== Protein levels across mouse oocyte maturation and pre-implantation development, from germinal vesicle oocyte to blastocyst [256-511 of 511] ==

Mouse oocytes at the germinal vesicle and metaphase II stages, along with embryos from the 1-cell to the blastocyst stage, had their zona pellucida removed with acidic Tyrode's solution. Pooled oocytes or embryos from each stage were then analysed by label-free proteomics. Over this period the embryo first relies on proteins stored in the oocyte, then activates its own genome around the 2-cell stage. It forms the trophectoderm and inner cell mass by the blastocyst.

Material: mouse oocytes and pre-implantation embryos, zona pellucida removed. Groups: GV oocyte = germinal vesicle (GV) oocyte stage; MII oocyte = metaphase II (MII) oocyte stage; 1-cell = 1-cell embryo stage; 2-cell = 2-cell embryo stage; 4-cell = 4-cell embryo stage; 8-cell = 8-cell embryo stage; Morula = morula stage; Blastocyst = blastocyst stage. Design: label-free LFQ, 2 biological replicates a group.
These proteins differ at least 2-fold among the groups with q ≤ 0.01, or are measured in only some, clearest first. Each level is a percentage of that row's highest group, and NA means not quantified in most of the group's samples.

Gene,Accession,Protein,GV oocyte,MII oocyte,1-cell,2-cell,4-cell,8-cell,Morula,Blastocyst
Acsf2,Q8VCW8,"Medium-chain acyl-CoA ligase ACSF2, mitochondrial",10,NA,NA,NA,NA,NA,13,100
Cyp2s1,Q9DBX6,Cytochrome P450 2S1,NA,NA,NA,NA,NA,NA,14,100
Rrm2,P11157,Ribonucleoside-diphosphate reductase subunit M2,NA,18,15,24,12,14,44,100
Trim43b,P86448,Tripartite motif-containing protein 43B,NA,NA,NA,NA,17,32,100,38
Tomm34,Q9CYG7,Mitochondrial import receptor subunit TOM34,94,100,92,94,89,78,59,25
Hnrnph1,O35737,Heterogeneous nuclear ribonucleoprotein H,NA,NA,NA,NA,12,13,25,100
Ctnnd1,P30999,Catenin delta-1,NA,NA,NA,NA,NA,NA,13,100
Trip12,G5E870,E3 ubiquitin-protein ligase TRIP12,18,14,17,18,8,NA,18,100
Psmf1,Q8BHL8,Proteasome inhibitor PI31 subunit,100,69,91,62,34,43,12,NA
Lrrc59,Q922Q8,Leucine-rich repeat-containing protein 59,29,31,28,22,31,23,44,100
Hsp90b1,P08113,Endoplasmin,80,96,100,93,83,62,30,32
Rps26,P62855,Small ribosomal subunit protein eS26,19,19,14,NA,8,10,25,100
Nat10,Q8K224,RNA cytidine acetyltransferase,NA,NA,NA,NA,NA,9,30,100
Pgm2l1,Q8CAA7,"Glucose 1,6-bisphosphate synthase",80,98,76,72,91,100,79,19
Rbbp7,Q60973,Histone-binding protein RBBP7,19,73,75,47,27,31,40,100
Txn,P10639,Thioredoxin,8,11,NA,16,23,17,23,100
Pcbp2,Q61990,Poly(rC)-binding protein 2,100,72,65,30,26,21,29,46
Ranbp2,Q9ERU9,E3 SUMO-protein ligase RanBP2,NA,NA,NA,NA,NA,NA,12,100
G3bp2,P97379,Ras GTPase-activating protein-binding protein 2,68,52,40,15,12,15,26,100
Rsl1d1,Q8BVY0,Ribosomal L1 domain-containing protein 1,NA,NA,NA,NA,NA,NA,15,100
Eif2s2,Q99L45,Eukaryotic translation initiation factor 2 subunit 2,25,26,20,24,28,32,64,100
Paics,Q9DCL9,Bifunctional phosphoribosylaminoimidazole carboxylase/phosphoribosylaminoimidazole succinocarboxamide synthetase,30,25,25,23,30,31,54,100
Myo10,F8VQB6,Unconventional myosin-X,100,NA,12,8,NA,NA,NA,NA
Prdx1,P35700,Peroxiredoxin-1,88,85,100,82,91,90,81,24
Mat2a,Q3THS6,S-adenosylmethionine synthase isoform type-2,NA,NA,NA,NA,13,25,100,89
Prdx6,O08709,Peroxiredoxin-6,21,23,21,27,22,26,58,100
Cops2,P61202,COP9 signalosome complex subunit 2,87,94,76,100,98,94,75,16
Psmd4,O35226,26S proteasome non-ATPase regulatory subunit 4,23,16,NA,19,21,22,41,100
Rab3gap2,Q8BMG7,Rab3 GTPase-activating protein non-catalytic subunit,89,80,88,100,93,70,12,NA
Ddx19a,Q61655,ATP-dependent RNA helicase DDX19A,100,99,89,82,67,67,50,25
Rps27,Q6ZWU9,Small ribosomal subunit protein eS27,12,17,15,9,19,13,47,100
Ptges3,Q9R0Q7,Prostaglandin E synthase 3,100,71,29,NA,NA,NA,17,26
Isyna1,Q9JHU9,Inositol-3-phosphate synthase 1,35,34,30,28,29,30,85,100
Cops3,O88543,COP9 signalosome complex subunit 3,100,98,87,80,76,63,51,24
Myef2,Q8C854,Myelin expression factor 2,NA,NA,NA,NA,NA,NA,13,100
Uhrf1,Q8VDF2,E3 ubiquitin-protein ligase UHRF1,83,100,80,83,84,74,56,18
Sacm1l,Q9EP69,Phosphatidylinositol-3-phosphatase SAC1,85,92,80,89,100,76,29,22
Cfl2,P45591,Cofilin-2,100,91,83,70,54,50,39,22
Ssb,P32067,Lupus La protein homolog,27,29,28,15,14,21,21,100
Carhsp1,Q9CR86,Calcium-regulated heat stable protein 1,86,100,85,73,42,45,41,16
Srsf7,Q8BL97,Serine/arginine-rich splicing factor 7,NA,NA,14,NA,NA,NA,35,100
Anp32a,O35381,Acidic leucine-rich nuclear phosphoprotein 32 family member A,14,10,14,13,10,13,18,100
Ooep,Q9CWE6,Oocyte-expressed protein homolog,97,84,90,93,100,91,83,22
Nop2,Q922K7,28S rRNA (cytosine-C(5))-methyltransferase,NA,NA,NA,NA,NA,13,46,100
Fus,P56959,RNA-binding protein FUS,NA,NA,NA,13,NA,NA,38,100
Nolc1,E9Q5C9,Nucleolar and coiled-body phosphoprotein 1,NA,NA,NA,NA,15,15,59,100
Bub1b,Q9Z1S0,Mitotic checkpoint serine/threonine-protein kinase BUB1 beta,NA,86,100,78,62,54,19,NA
Etfb,Q9DCW4,Electron transfer flavoprotein subunit beta,21,15,16,22,23,27,40,100
Raly,Q64012,RNA-binding protein Raly,NA,NA,NA,NA,NA,NA,14,100
Fam151a,Q8QZW3,Protein FAM151A,100,54,40,38,40,40,25,21
Nudc,O35685,Nuclear migration protein nudC,100,73,69,65,51,51,39,20
Txndc5,Q91W90,Thioredoxin domain-containing protein 5,99,100,93,82,67,57,31,16
Snrpd3,P62320,Small nuclear ribonucleoprotein Sm D3,26,28,23,13,13,NA,44,100
Prdx2,Q61171,Peroxiredoxin-2,83,90,82,82,100,77,69,23
Zbed3,Q9D0L1,Zinc finger BED domain-containing protein 3,39,47,49,100,87,93,75,23
Actn4,P57780,Alpha-actinin-4,31,27,25,27,32,33,50,100
Rab2a,P53994,Ras-related protein Rab-2A,88,98,95,100,99,67,50,28
Snrpd1,P62315,Small nuclear ribonucleoprotein Sm D1,13,19,25,NA,NA,NA,36,100
Psmd11,Q8BG32,26S proteasome non-ATPase regulatory subunit 11,29,28,25,30,35,35,59,100
Atg5,Q99J83,Autophagy protein 5,84,90,87,95,95,100,83,23
Mif,P34884,Macrophage migration inhibitory factor,70,100,83,96,72,93,76,17
Rpl36a,P83882,Large ribosomal subunit protein eL42,14,16,12,NA,NA,NA,50,100
Atp5f1a,Q03265,"ATP synthase F(1) complex subunit alpha, mitochondrial",26,34,35,33,42,41,50,100
Afdn,Q9QZQ1,Afadin,100,62,64,53,48,41,22,39
Cops7a,Q9CZ04,COP9 signalosome complex subunit 7a,90,75,100,85,67,67,50,21
Hspa9,P38647,"Stress-70 protein, mitochondrial",31,30,31,37,41,40,56,100
Pcbp1,P60335,Poly(rC)-binding protein 1,45,36,40,35,28,29,46,100
Ddx17,Q501J6,Probable ATP-dependent RNA helicase DDX17,NA,NA,NA,NA,NA,NA,21,100
Cul4b,A2A432,Cullin-4B,95,100,86,77,93,82,63,22
Nlrp4b,Q8C6J9,"NACHT, LRR and PYD domains-containing protein 4B",96,88,89,85,100,93,79,26
Tdrp,Q8C5P7,Testis development-related protein,NA,NA,15,NA,NA,NA,NA,100
Idh2,P54071,"Isocitrate dehydrogenase [NADP], mitochondrial",NA,NA,NA,NA,NA,NA,14,100
Nceh1,Q8BLF1,Neutral cholesterol ester hydrolase 1,59,100,100,98,98,86,33,18
Igf2bp1,O88477,Insulin-like growth factor 2 mRNA-binding protein 1,NA,NA,NA,NA,NA,NA,18,100
Lrpap1,P55302,Alpha-2-macroglobulin receptor-associated protein,32,29,23,NA,NA,NA,26,100
Chchd2,Q9D1L0,Coiled-coil-helix-coiled-coil-helix domain-containing protein 2,100,88,67,24,30,21,27,31
Larp4,Q8BWW4,La-related protein 4,NA,NA,NA,NA,19,31,78,100
Ckmt1,P30275,"Creatine kinase U-type, mitochondrial",NA,NA,NA,NA,NA,NA,21,100
Dcakd,Q8BHC4,Dephospho-CoA kinase domain-containing protein,100,92,87,69,66,51,41,25
Ruvbl1,P60122,RuvB-like 1,27,29,35,32,35,36,56,100
Nme2,Q01768,Nucleoside diphosphate kinase B,NA,NA,NA,NA,14,20,57,100
Matr3,Q8K310,Matrin-3,NA,NA,NA,NA,NA,NA,19,100
Ktn1,Q61595,Kinectin,100,91,60,42,22,24,19,40
Cnn3,Q9DAW9,Calponin-3,43,26,30,32,18,NA,NA,100
Zw10,O54692,Centromere/kinetochore protein zw10 homolog,100,78,74,75,82,64,47,22
Hnrnpm,Q9D0E1,Heterogeneous nuclear ribonucleoprotein M,NA,NA,NA,NA,NA,NA,23,100
Gm2a,Q60648,Ganglioside GM2 activator,NA,NA,NA,NA,NA,NA,14,100
Fkbp4,P30416,Peptidyl-prolyl cis-trans isomerase FKBP4,36,31,29,28,30,36,45,100
Psmc6,P62334,26S proteasome regulatory subunit 10B,41,29,33,31,31,30,47,100
G6pdx,Q00612,Glucose-6-phosphate 1-dehydrogenase X,91,100,92,93,94,93,79,31
Abcf1,Q6P542,ATP-binding cassette sub-family F member 1,NA,16,NA,NA,27,30,58,100
Atp1a1,Q8VDN2,Sodium/potassium-transporting ATPase subunit alpha-1,57,27,31,33,35,29,40,100
Supt16h,Q920B9,FACT complex subunit SPT16,31,24,26,24,39,33,49,100
Rpn1,Q91YQ5,Dolichyl-diphosphooligosaccharide--protein glycosyltransferase subunit 1,72,70,69,54,48,42,29,100
Fxr1,Q61584,RNA-binding protein FXR1,100,74,67,36,32,26,37,80
Rab7a,P51150,Ras-related protein Rab-7a,68,90,79,100,74,59,28,36
Pfas,Q5SUR0,Phosphoribosylformylglycinamidine synthase,NA,NA,17,NA,24,NA,30,100
Mat2b,Q99LB6,Methionine adenosyltransferase 2 subunit beta,92,100,89,66,55,59,47,22
Aspscr1,Q8VBT9,Tether containing UBX domain for GLUT4,100,73,64,85,82,70,56,19
Ccdc69,Q3TCJ8,Coiled-coil domain-containing protein 69,NA,38,100,21,NA,NA,NA,NA
Rhpn2,Q8BWR8,Rhophilin-2,60,62,76,100,65,58,25,NA
Pecr,Q99MZ7,Peroxisomal trans-2-enoyl-CoA reductase,83,92,92,86,100,92,83,31
Etf1,Q8BWY3,Eukaryotic peptide chain release factor subunit 1,20,25,30,18,31,38,50,100
Ldhc,P00342,L-lactate dehydrogenase C chain,100,91,87,91,83,76,64,29
Mix23,Q8R3Q6,Protein MIX23,NA,18,NA,NA,NA,NA,NA,100
Snx3,O70492,Sorting nexin-3,56,36,44,26,23,25,60,100
Eif4a2,P10630,Eukaryotic initiation factor 4A-II,18,24,23,18,NA,NA,NA,100
Glmn,Q8BZM1,Glomulin,85,83,95,98,100,91,78,26
Usp14,Q9JMA1,Ubiquitin carboxyl-terminal hydrolase 14,24,30,30,33,35,38,44,100
Psmc1,P62192,26S proteasome regulatory subunit 4,31,29,30,31,37,37,53,100
Hpcal1,P62748,Hippocalcin-like protein 1,65,100,85,88,76,61,54,24
Bpgm,P15327,Bisphosphoglycerate mutase,55,58,66,87,99,100,73,24
Rfc4,Q99J62,Replication factor C subunit 4,NA,18,NA,NA,NA,NA,100,39
Psmd1,Q3TXS7,26S proteasome non-ATPase regulatory subunit 1,26,29,27,29,28,25,49,100
Api5,O35841,Apoptosis inhibitor 5,NA,NA,NA,NA,NA,NA,20,100
Taldo1,Q93092,Transaldolase,NA,21,NA,NA,NA,NA,21,100
Rps10,P63325,Small ribosomal subunit protein eS10,45,43,32,19,30,22,96,100
Rpl17,Q9CPR4,Large ribosomal subunit protein uL22,23,28,21,NA,18,NA,43,100
Vamp7,P70280,Vesicle-associated membrane protein 7,99,100,99,95,90,76,51,30
Dnaja1,P63037,DnaJ homolog subfamily A member 1,39,37,31,23,40,44,99,100
Cndp2,Q9D1A2,Cytosolic non-specific dipeptidase,NA,NA,NA,NA,NA,NA,24,100
Vma22,Q8VE99,Vacuolar ATPase assembly protein VMA22,99,100,99,86,74,61,38,28
Cops5,O35864,COP9 signalosome complex subunit 5,92,100,95,89,81,86,67,34
Ldhb,P16125,L-lactate dehydrogenase B chain,88,99,100,86,98,96,72,33
Adrm1,Q9JKV1,Proteasomal ubiquitin receptor ADRM1,43,24,35,30,32,33,68,100
Pebp1,P70296,Phosphatidylethanolamine-binding protein 1,81,100,96,85,92,75,68,28
Hsd17b4,P51660,Peroxisomal multifunctional enzyme type 2,81,91,94,86,100,97,88,31
Akap1,O08715,"A-kinase anchor protein 1, mitochondrial",100,42,31,NA,NA,NA,NA,21
Rab11b/Rab11a,P46638,Ras-related protein Rab-11B,100,96,99,92,70,58,45,33
Pdcd6ip,Q9WU78,Programmed cell death 6-interacting protein,71,92,85,89,100,85,67,31
Ube2d3,P61079,Ubiquitin-conjugating enzyme E2 D3,95,68,91,63,60,100,53,26
Psmd13,Q9WVJ2,26S proteasome non-ATPase regulatory subunit 13,33,31,32,33,31,31,46,100
Scp2,P32020,Sterol carrier protein 2,74,100,90,83,74,99,82,22
Zar1,Q80SU3,Zygote arrest protein 1,100,32,29,NA,NA,NA,NA,NA
Mms19,Q9D071,MMS19 nucleotide excision repair protein homolog,83,97,96,100,84,90,87,24
Eif4e1b,Q3UTA9,Eukaryotic translation initiation factor 4E type 1B,100,73,64,26,NA,NA,NA,NA
Idh3g,P70404,"Isocitrate dehydrogenase [NAD] subunit gamma 1, mitochondrial",39,34,32,38,37,41,72,100
Cacybp,Q9CXW3,Calcyclin-binding protein,44,NA,NA,21,NA,23,47,100
Gaa,P70699,Lysosomal alpha-glucosidase,NA,NA,NA,NA,NA,NA,20,100
Cab39,Q06138,Calcium-binding protein 39,39,31,32,29,43,41,95,100
Eif6,O55135,Eukaryotic translation initiation factor 6,50,56,36,31,43,50,37,100
Ywhaz,P63101,14-3-3 protein zeta/delta,81,75,79,90,100,100,76,32
Gstt2,Q61133,Glutathione S-transferase theta-2,85,88,85,100,83,76,73,29
Myh11,O08638,Myosin-11,100,89,90,88,90,93,69,28
Prkcsh,O08795,Glucosidase 2 subunit beta,100,91,62,45,21,22,22,40
Pfdn2,O70591,Prefoldin subunit 2,100,86,88,67,98,73,68,29
Cops6,O88545,COP9 signalosome complex subunit 6,92,100,94,97,96,94,70,34
Fam3c,Q91VU0,Protein FAM3C,92,84,83,85,100,81,35,33
Atp5f1b,P56480,"ATP synthase F(1) complex catalytic subunit beta, mitochondrial",28,36,38,32,34,44,52,100
Eif3g,Q9Z1D1,Eukaryotic translation initiation factor 3 subunit G,37,NA,NA,NA,28,25,76,100
Acox3,Q9EPL9,Peroxisomal acyl-coenzyme A oxidase 3,69,80,75,84,92,98,100,34
Arhgap1,Q5FWK3,Rho GTPase-activating protein 1,29,35,34,37,38,48,45,100
Paip1,Q8VE62,Polyadenylate-binding protein-interacting protein 1,91,92,100,81,56,42,29,NA
Cops4,O88544,COP9 signalosome complex subunit 4,100,94,94,93,89,77,69,38
Pdxk,Q8K183,Pyridoxal kinase,NA,NA,NA,NA,30,45,100,68
Atp2c1,Q80XR2,Calcium-transporting ATPase type 2C member 1,61,99,93,100,76,53,44,25
Gnai3,Q9DC51,Guanine nucleotide-binding protein G(i) subunit alpha-3,100,54,60,48,38,25,NA,52
Apeh,Q8R146,Acylamino-acid-releasing enzyme,85,68,74,77,98,100,74,28
Uchl1,Q9R0P9,Ubiquitin carboxyl-terminal hydrolase isozyme L1,89,69,77,69,99,100,74,26
Uba6,Q8C7R4,Ubiquitin-like modifier-activating enzyme 6,87,83,66,92,82,100,79,33
Gdpd1,Q9CRY7,Lysophospholipase D GDPD1,89,100,98,95,100,81,45,36
Ahsa1,Q8BK64,Activator of 90 kDa heat shock protein ATPase homolog 1,89,93,88,100,73,67,48,38
Naa16,Q9DBB4,"N-alpha-acetyltransferase 16, NatA auxiliary subunit",100,59,41,53,26,55,45,29
Pigs,Q6PD26,GPI-anchor transamidase component PIGS,87,88,98,98,100,84,51,32
Arl8b,Q9CQW2,ADP-ribosylation factor-like protein 8B,80,98,92,100,79,57,56,32
Sf3a3,Q9D554,Splicing factor 3A subunit 3,NA,NA,NA,NA,NA,NA,27,100
Ipo8,Q7TMY7,Importin-8,26,56,80,100,78,79,47,NA
Hmox2,O70252,Heme oxygenase 2,96,93,100,82,51,55,NA,24
Etfa,Q99LC5,"Electron transfer flavoprotein subunit alpha, mitochondrial",39,40,37,37,32,29,41,100
Eif4e3,Q9DBB5,Eukaryotic translation initiation factor 4E type 3,95,88,100,90,94,99,64,29
Ube2g1,P62254,Ubiquitin-conjugating enzyme E2 G1,100,94,96,92,89,84,45,31
Acaa1a,Q921H8,"3-ketoacyl-CoA thiolase A, peroxisomal",100,88,95,84,87,89,75,30
St13,Q99L47,Hsc70-interacting protein,100,89,72,84,67,58,49,29
Eif2s3x/Eif2s3y,Q9Z0N1,"Eukaryotic translation initiation factor 2 subunit 3, X-linked",40,32,30,39,42,37,55,100
Czib,Q8BHG2,CXXC motif containing zinc binding protein,100,87,85,86,98,72,86,29
Parp1,P11103,Poly [ADP-ribose] polymerase 1,NA,NA,NA,NA,NA,NA,30,100
Pla2g4c,Q64GA5,Cytosolic phospholipase A2 gamma,100,98,91,91,92,92,79,39
Chordc1,Q9D1P4,Cysteine and histidine-rich domain-containing protein 1,98,99,100,84,43,46,40,31
Stx5,Q8K1E0,Syntaxin-5,100,81,87,87,70,66,39,28
Mapre1,Q61166,Microtubule-associated protein RP/EB family member 1,32,35,38,51,58,43,54,100
Ctps1,P70698,CTP synthase 1,51,63,60,77,91,100,75,36
Aldh2,P47738,"Aldehyde dehydrogenase, mitochondrial",76,94,100,70,66,73,38,33
Relch,Q148V7,RAB11-binding protein RELCH,100,84,99,91,55,81,55,27
Eef2,P58252,Elongation factor 2,35,40,39,38,45,42,72,100
Akr7a2,Q8CG76,Aflatoxin B1 aldehyde reductase member 2,89,90,92,100,82,84,79,34
Nsf,P46460,Vesicle-fusing ATPase,89,100,95,92,97,99,88,37
Akr1b1,P45376,Aldo-keto reductase family 1 member B1,86,100,97,98,92,100,82,37
Nap1l1,P28656,Nucleosome assembly protein 1-like 1,28,36,34,46,55,53,100,65
Pdia6,Q922R8,Protein disulfide-isomerase A6,85,83,100,92,73,58,31,52
Xpo1,Q6P5F9,Exportin-1,32,38,38,43,51,79,96,100
Upp1,P52624,Uridine phosphorylase 1,84,100,75,79,74,70,49,31
Tufm,Q8BFR5,"Elongation factor Tu, mitochondrial",39,34,32,37,48,49,67,100
Aco2,Q99KI0,"Aconitate hydratase, mitochondrial",37,32,35,43,51,50,44,100
Nop56,Q9D6Z1,Nucleolar protein 56,NA,NA,NA,NA,NA,NA,34,100
Otub1,Q7TQI3,Ubiquitin thioesterase OTUB1,100,91,92,97,77,76,69,34
Csrp1,P97315,Cysteine and glycine-rich protein 1,61,56,50,40,44,30,53,100
Csnk2a1,Q60737,Casein kinase II subunit alpha,40,33,39,44,42,44,66,100
Tmed9,Q99KF1,Transmembrane emp24 domain-containing protein 9,85,100,96,65,70,64,34,51
Nlrp14,Q6B966,"NACHT, LRR and PYD domains-containing protein 14",97,100,92,89,94,100,87,38
Tkt,P40142,Transketolase,48,48,42,47,50,53,63,100
Psmd6,Q99JI4,26S proteasome non-ATPase regulatory subunit 6,50,40,39,35,36,41,64,100
Mrps7,Q80X85,Small ribosomal subunit protein uS7m,NA,NA,NA,NA,NA,NA,30,100
Get3,O54984,ATPase GET3,100,90,86,98,88,81,72,39
Tle6,Q9WVB3,Transducin-like enhancer protein 6,98,92,88,92,97,100,86,38
Strap,Q9Z1Z2,Serine-threonine kinase receptor-associated protein,53,35,35,29,31,34,82,100
Atp6v1c1,Q9Z1G3,V-type proton ATPase subunit C 1,100,95,86,65,55,56,52,38
Arf1/Arf3/Arf2,P84078,ADP-ribosylation factor 1,68,100,78,63,50,40,42,33
Ube2k,P61087,Ubiquitin-conjugating enzyme E2 K,66,85,83,94,100,100,78,37
Nlrp5,Q9R1M5,"NACHT, LRR and PYD domains-containing protein 5",100,98,94,85,92,99,86,31
Sugt1,Q9CX34,Protein SGT1 homolog,100,89,83,58,40,38,58,55
Ggct,Q9D7X8,Gamma-glutamylcyclotransferase,79,75,89,82,100,74,79,35
Gdf9,Q07105,Growth/differentiation factor 9,94,100,37,NA,NA,NA,NA,NA
Atp5pd,Q9DCX2,"ATP synthase peripheral stalk subunit d, mitochondrial",34,36,38,37,38,35,46,100
Psmc5,P62196,26S proteasome regulatory subunit 8,50,44,41,38,40,36,72,100
Ccdc6,D3YZP9,Coiled-coil domain-containing protein 6,55,32,55,100,93,97,74,35
Prps1,Q9D7G0,Ribose-phosphate pyrophosphokinase 1,NA,NA,NA,NA,35,43,100,86
Naalad2,Q9CZR2,N-acetylated-alpha-linked acidic dipeptidase 2,49,32,40,33,45,40,74,100
Ppp1ca,P62137,Serine/threonine-protein phosphatase PP1-alpha catalytic subunit,56,47,41,46,54,54,67,100
Sf3a1,Q8K4Z5,Splicing factor 3A subunit 1,NA,NA,NA,NA,NA,NA,33,100
Trap1,Q9CQN1,"Heat shock protein 75 kDa, mitochondrial",46,43,38,41,47,37,36,100
Nasp,Q99MD9,Nuclear autoantigenic sperm protein,51,50,52,37,41,39,50,100
Elavl2/Elavl4,Q60899,ELAV-like protein 2,100,35,32,NA,NA,NA,NA,NA
Nlrp4a,Q8BU40,"NACHT, LRR and PYD domains-containing protein 4A",73,97,89,100,93,94,77,38
Pafah1b3,Q61205,Platelet-activating factor acetylhydrolase IB subunit alpha1,100,76,76,95,81,92,77,37
Aifm1,Q9Z0X1,"Apoptosis-inducing factor 1, mitochondrial",100,98,85,54,42,45,42,52
Vdac2,Q60930,Non-selective voltage-gated ion channel VDAC2,42,47,45,50,51,45,57,100
Eif4enif1,Q9EST3,Eukaryotic translation initiation factor 4E transporter,100,51,33,NA,NA,NA,NA,NA
Cryl1,Q99KP3,Lambda-crystallin homolog,93,100,100,100,98,98,84,48
Arg2,O08691,"Arginase-2, mitochondrial",100,93,100,93,90,80,70,41
Sucla2,Q9Z2I9,"Succinate--CoA ligase [ADP-forming] subunit beta, mitochondrial",40,40,44,40,40,35,49,100
Hspd1,P63038,"60 kDa heat shock protein, mitochondrial",48,55,51,55,64,68,77,100
Pdhb,Q9D051,"Pyruvate dehydrogenase E1 component subunit beta, mitochondrial",47,43,46,53,54,53,76,100
Marchf5,Q3KNM2,E3 ubiquitin-protein ligase MARCHF5,84,84,87,96,100,96,72,40
Sdha,Q8K2B3,"Succinate dehydrogenase [ubiquinone] flavoprotein subunit, mitochondrial",40,43,45,50,49,45,53,100
Mvp,Q9EQK5,Major vault protein,73,82,82,79,96,100,99,45
Fbl,P35550,rRNA 2'-O-methyltransferase fibrillarin,NA,NA,NA,NA,NA,NA,38,100
Prdx5,P99029,"Peroxiredoxin-5, mitochondrial",82,94,95,100,76,99,72,40
Ap1g1,P22892,AP-1 complex subunit gamma-1,38,42,45,45,50,54,82,100
Diaph1,O08808,Protein diaphanous homolog 1,84,100,97,94,100,92,70,37
Nap1l4,Q78ZA7,Nucleosome assembly protein 1-like 4,97,90,90,94,100,93,72,48
Cap1,P40124,Adenylyl cyclase-associated protein 1,52,42,46,44,46,49,57,100
Gsta4,P24472,Glutathione S-transferase A4,77,67,81,90,100,89,72,38
Ppib,P24369,Peptidyl-prolyl cis-trans isomerase B,80,88,94,100,99,72,45,53
Pdha1,P35486,"Pyruvate dehydrogenase E1 component subunit alpha, somatic form, mitochondrial",42,47,48,45,45,45,66,100
Padi6,Q8K3V4,Inactive protein-arginine deiminase type-6,79,95,85,77,87,100,89,45
Eif4a1,P60843,Eukaryotic initiation factor 4A-I,50,41,45,47,42,40,57,100
Eef1b,O70251,Elongation factor 1-beta,49,44,51,51,44,44,82,100
Psmb5,O55234,Proteasome subunit beta type-5,54,58,53,44,54,46,82,100
Vbp1,P61759,Prefoldin subunit 3,100,93,88,93,82,82,86,40
Nlrp4f,Q66X05,"NACHT, LRR and PYD domains-containing protein 4F",80,89,77,88,72,100,88,40
Rpn2,Q9DBG6,Dolichyl-diphosphooligosaccharide--protein glycosyltransferase subunit 2,100,90,92,81,76,59,46,95
Ddb1,Q3U1J4,DNA damage-binding protein 1,69,76,75,92,84,100,80,44
Flnb,Q80X90,Filamin-B,48,44,46,45,50,46,47,100
Paox,Q8C0L6,Peroxisomal N(1)-acetyl-spermine/spermidine oxidase,91,96,90,92,95,100,92,43
Akr1a1,Q9JII6,Aldo-keto reductase family 1 member A1,90,93,99,100,96,95,86,50
Gps1,Q99LD4,COP9 signalosome complex subunit 1,90,100,91,88,85,92,74,49